# Protein levels across three human neuroblastoma cell lines engineered to express Trk receptors (1 to 150 of 300)

Three human neuroblastoma cell lines were engineered to overexpress a neurotrophin receptor (TrkA, TrkB or TrkC). SH-SY5Y lacks MYCN amplification, NBLS overexpresses MYCN, and NLF carries an amplified MYCN gene. The cells were serum-starved and stimulated over a time course with the matching neurotrophin (NGF, BDNF or NT-3). Each line's whole-cell proteome is summarised here over all receptors, ligands and time points.

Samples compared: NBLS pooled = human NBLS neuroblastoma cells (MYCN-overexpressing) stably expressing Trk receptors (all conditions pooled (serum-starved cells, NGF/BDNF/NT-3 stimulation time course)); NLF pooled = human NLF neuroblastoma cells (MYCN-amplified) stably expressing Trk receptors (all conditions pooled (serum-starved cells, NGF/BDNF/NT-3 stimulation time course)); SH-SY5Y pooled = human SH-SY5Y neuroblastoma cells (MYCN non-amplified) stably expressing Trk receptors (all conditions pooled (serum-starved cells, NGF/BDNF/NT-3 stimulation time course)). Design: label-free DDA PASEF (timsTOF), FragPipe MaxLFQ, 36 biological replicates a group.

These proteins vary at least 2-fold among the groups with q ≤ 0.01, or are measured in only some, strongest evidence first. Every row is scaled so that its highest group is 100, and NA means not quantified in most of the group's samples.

symbol,protein_id,protein_name,NBLS pooled,NLF pooled,SH-SY5Y pooled
H1-0,P07305,Histone H1.0,100,4,19
CRABP1,P29762,Cellular retinoic acid-binding protein 1,100,7,11
S100A10,P60903,Protein S100-A10,57,12,100
LGALS1,P09382,Galectin-1,13,63,100
VIM,P08670,Vimentin,15,100,50
LIMD2,Q9BT23,LIM domain-containing protein 2,16,29,100
CRABP2,P29373,Cellular retinoic acid-binding protein 2,20,100,19
PPP1R12C,Q9BZL4,Protein phosphatase 1 regulatory subunit 12C,100,2,2
SCG3,Q8WXD2,Secretogranin-3,100,NA,22
H1-5,P16401,Histone H1.5,100,12,49
COX6C,P09669,Cytochrome c oxidase subunit 6C,100,23,89
ASS1,P00966,Argininosuccinate synthase,100,20,NA
HSPB1,P04792,Heat shock protein beta-1,24,84,100
NR2C2AP,Q86WQ0,Nuclear receptor 2C2-associated protein,100,96,21
MAGEA4,P43358,Melanoma-associated antigen 4,100,26,25
DPYSL3,Q14195,Dihydropyrimidinase-related protein 3,25,35,100
ISOC1,Q96CN7,Isochorismatase domain-containing protein 1,26,100,87
DBH,P09172,Dopamine beta-hydroxylase,26,NA,100
NAB2,Q15742,NGFI-A-binding protein 2,27,100,33
H3-7,Q5TEC6,Histone H3-7,100,20,87
MTPN,P58546,Myotrophin,28,74,100
PDIA4,P13667,Protein disulfide-isomerase A4,28,51,100
ATP5MG,O75964,"ATP synthase F(0) complex subunit g, mitochondrial",100,29,87
INA,Q16352,Alpha-internexin,100,29,76
BASP1,P80723,Brain acid soluble protein 1,100,56,29
MRM1,Q6IN84,"rRNA methyltransferase 1, mitochondrial",69,100,30
CDK6,Q00534,Cyclin-dependent kinase 6,30,50,100
H1-2,P16403,Histone H1.2,100,19,37
MYEF2,Q9P2K5,Myelin expression factor 2,96,31,100
H4C1,P62805,Histone H4,100,21,59
GNB1,P62873,Guanine nucleotide-binding protein G(I)/G(S)/G(T) subunit beta-1,90,31,100
CALU,O43852,Calumenin,31,68,100
SLC7A5,Q01650,Large neutral amino acids transporter small subunit 1,100,28,39
PLS3,P13797,Plastin-3,32,100,31
PRKCA,P17252,Protein kinase C alpha type,32,100,NA
ITGB5,P18084,Integrin beta-5,38,100,32
TRIO,O75962,Triple functional domain protein,32,100,33
GNG4,P50150,Guanine nucleotide-binding protein G(I)/G(S)/G(O) subunit gamma-4,100,33,67
SLC25A4,P12235,ADP/ATP translocase 1,78,33,100
CHTOP,Q9Y3Y2,Chromatin target of PRMT1 protein,100,33,40
KIF20A,O95235,Kinesin-like protein KIF20A,70,100,29
TMSB10,P63313,Thymosin beta-10,34,100,79
MDH2,P40926,"Malate dehydrogenase, mitochondrial",34,51,100
ALDH3A2,P51648,Aldehyde dehydrogenase family 3 member A2,100,35,66
RCN1,Q15293,Reticulocalbin-1,NA,100,35
TPPP3,Q9BW30,Tubulin polymerization-promoting protein family member 3,81,35,100
GTF2I,P78347,General transcription factor II-I,35,41,100
ASPH,Q12797,Aspartyl/asparaginyl beta-hydroxylase,54,100,35
ABRACL,Q9P1F3,Costars family protein ABRACL,76,100,36
H1-10,Q92522,Histone H1.10,100,36,50
TMSB4X,P62328,Thymosin beta-4,37,81,100
FDXR,P22570,"NADPH:adrenodoxin oxidoreductase, mitochondrial",37,100,38
HMGA1,P17096,High mobility group protein HMG-I/HMG-Y,100,45,37
SRI,P30626,Sorcin,38,56,100
MAOA,P21397,Amine oxidase [flavin-containing] A,49,100,38
RTL1,A6NKG5,Retrotransposon-like protein 1,38,NA,100
ELAVL4,P26378,ELAV-like protein 4,100,38,89
H3C1,P68431,Histone H3.1,100,19,62
HINT2,Q9BX68,Adenosine 5'-monophosphoramidase HINT2,100,38,78
DYNLRB1,Q9NP97,Dynein light chain roadblock-type 1,34,42,100
TMEM97,Q5BJF2,Sigma intracellular receptor 2,100,34,72
SVIL,O95425,Supervillin,88,100,33
SUMF2,Q8NBJ7,Inactive C-alpha-formylglycine-generating enzyme 2,40,100,77
ASMTL,O95671,Probable bifunctional dTTP/UTP pyrophosphatase/methyltransferase protein,NA,100,35
ARFGAP1,Q8N6T3,ADP-ribosylation factor GTPase-activating protein 1,40,100,55
STX16,O14662,Syntaxin-16,100,49,36
SEPHS1,P49903,"Selenide, water dikinase 1",41,100,47
OSBPL1A,Q9BXW6,Oxysterol-binding protein-related protein 1,85,100,41
DDX1,Q92499,ATP-dependent RNA helicase DDX1,47,100,42
HDGF,P51858,Hepatoma-derived growth factor,42,56,100
LSM8,O95777,U6 snRNA-associated Sm-like protein LSm8,33,47,100
TUBB3,Q13509,Tubulin beta-3 chain,68,42,100
SSBP1,Q04837,"Single-stranded DNA-binding protein, mitochondrial",36,48,100
AKR1C1,Q04828,Aldo-keto reductase family 1 member C1,42,100,NA
PNP,P00491,Purine nucleoside phosphorylase,100,72,42
NDUFA12,Q9UI09,NADH dehydrogenase [ubiquinone] 1 alpha subcomplex subunit 12,100,47,43
MAGEA10,P43363,Melanoma-associated antigen 10,100,61,43
FAM20B,O75063,Glycosaminoglycan xylosylkinase,100,37,83
MTAP,Q13126,S-methyl-5'-thioadenosine phosphorylase,60,100,43
LBR,Q14739,Delta(14)-sterol reductase LBR,100,43,51
ADSL,P30566,Adenylosuccinate lyase,100,98,43
TSPYL5,Q86VY4,Testis-specific Y-encoded-like protein 5,100,NA,43
CNN2,Q99439,Calponin-2,43,100,67
PGM1,P36871,Phosphoglucomutase-1,88,43,100
TPM4,P67936,Tropomyosin alpha-4 chain,43,85,100
ALDH2,P05091,"Aldehyde dehydrogenase, mitochondrial",100,43,85
IDH2,P48735,"Isocitrate dehydrogenase [NADP], mitochondrial",100,44,94
GAP43,P17677,Neuromodulin,100,50,42
YWHAG,P61981,14-3-3 protein gamma,44,68,100
DDAH1,O94760,"N(G),N(G)-dimethylarginine dimethylaminohydrolase 1",44,76,100
ATP5MK,Q96IX5,"ATP synthase F(0) complex subunit k, mitochondrial",100,38,51
SGPL1,O95470,Sphingosine-1-phosphate lyase 1,100,45,68
CRK,P46108,Adapter molecule crk,45,70,100
TXNRD2,Q9NNW7,"Thioredoxin reductase 2, mitochondrial",100,45,58
CARHSP1,Q9Y2V2,Calcium-regulated heat-stable protein 1,46,69,100
NES,P48681,Nestin,46,84,100
NUDT1,P36639,Oxidized purine nucleoside triphosphate hydrolase,46,100,65
MTCH2,Q9Y6C9,Mitochondrial carrier homolog 2,100,46,94
DCLK1,O15075,Serine/threonine-protein kinase DCLK1,100,61,46
TP53I3,Q53FA7,Quinone oxidoreductase PIG3,46,100,54
AKR1B1,P15121,Aldo-keto reductase family 1 member B1,46,47,100
SCO1,O75880,"Protein SCO1 homolog, mitochondrial",100,46,71
STK10,O94804,Serine/threonine-protein kinase 10,100,53,42
CYB5A,P00167,Cytochrome b5,100,47,72
DLD,P09622,"Dihydrolipoyl dehydrogenase, mitochondrial",47,60,100
NPTN,Q9Y639,Neuroplastin,100,54,31
BCAP29,Q9UHQ4,B-cell receptor-associated protein 29,47,49,100
ACAT2,Q9BWD1,"Acetyl-CoA acetyltransferase, cytosolic",100,47,74
CHD2,O14647,Chromodomain-helicase-DNA-binding protein 2,100,47,83
CTSC,P53634,Dipeptidyl peptidase 1,48,100,47
DIAPH1,O60610,Protein diaphanous homolog 1,68,100,47
ANXA2,P07355,Annexin A2,36,NA,100
ACTB,P60709,"Actin, cytoplasmic 1",41,68,100
ARRB2,P32121,Beta-arrestin-2,100,69,38
MT-CO3,P00414,Cytochrome c oxidase subunit 3,100,24,43
EHD1,Q9H4M9,EH domain-containing protein 1,48,63,100
NPM3,O75607,Nucleoplasmin-3,48,100,100
DDOST,P39656,Dolichyl-diphosphooligosaccharide--protein glycosyltransferase 48 kDa subunit,53,47,100
BRAT1,Q6PJG6,Integrator complex assembly factor BRAT1,48,100,55
P4HA2,O15460,Prolyl 4-hydroxylase subunit alpha-2,47,100,70
GNAO1,P09471,Guanine nucleotide-binding protein G(o) subunit alpha,100,NA,48
CTSD,P07339,Cathepsin D,48,51,100
HSPA5,P11021,Endoplasmic reticulum chaperone BiP,61,48,100
NDUFA8,P51970,NADH dehydrogenase [ubiquinone] 1 alpha subcomplex subunit 8,100,48,83
PLIN3,O60664,Perilipin-3,43,100,53
PPIA,P62937,Peptidyl-prolyl cis-trans isomerase A,48,100,71
EGFR,P00533,Epidermal growth factor receptor,NA,100,48
MAPRE2,Q15555,Microtubule-associated protein RP/EB family member 2,100,49,50
RPS15A,P62244,Small ribosomal subunit protein uS8,44,59,100
COX5A,P20674,"Cytochrome c oxidase subunit 5A, mitochondrial",94,48,100
BAG2,O95816,BAG family molecular chaperone regulator 2,56,100,49
GNG2,P59768,Guanine nucleotide-binding protein G(I)/G(S)/G(O) subunit gamma-2,49,NA,100
RUFY3,Q7L099,Protein RUFY3,100,NA,49
HK1,P19367,Hexokinase-1,100,49,77
CPT1A,P50416,"Carnitine O-palmitoyltransferase 1, liver isoform",100,49,51
SMC6,Q96SB8,Structural maintenance of chromosomes protein 6,46,100,37
FH,P07954,"Fumarate hydratase, mitochondrial",66,44,100
PDLIM7,Q9NR12,PDZ and LIM domain protein 7,43,100,68
GSR,P00390,"Glutathione reductase, mitochondrial",83,100,49
OGFR,Q9NZT2,Opioid growth factor receptor,49,100,70
MTX2,O75431,Metaxin-2,34,38,100
MBOAT7,Q96N66,Membrane-bound acylglycerophosphatidylinositol O-acyltransferase MBOAT7,93,100,49
PSMG4,Q5JS54,Proteasome assembly chaperone 4,48,100,56
TMSB15A,P0CG34,Thymosin beta-15A,50,100,62
ARMC6,Q6NXE6,Armadillo repeat-containing protein 6,52,100,50
PRPH,P41219,Peripherin,100,50,NA
SERPINB6,P35237,Serpin B6,50,55,100
PDAP1,Q13442,28 kDa heat- and acid-stable phosphoprotein,49,66,100
SCAF8,Q9UPN6,SR-related and CTD-associated factor 8,100,48,78
ALDH9A1,P49189,4-trimethylaminobutyraldehyde dehydrogenase,100,44,85

Dopamine beta-hydroxylase, the catecholamine-synthesis enzyme typical of sympathetic neuroblasts, is highest in SH-SY5Y and was not detected in NLF. Several histone H1 variants, CRABP1 and the cancer-testis antigen MAGEA4 peak in NBLS. Vimentin and CRABP2 peak in NLF, while galectin-1, S100A10 and DPYSL3 are highest in SH-SY5Y. Because each line is averaged over different receptors and stimulation times, these patterns mainly reflect differences between the cell lines rather than responses to signalling.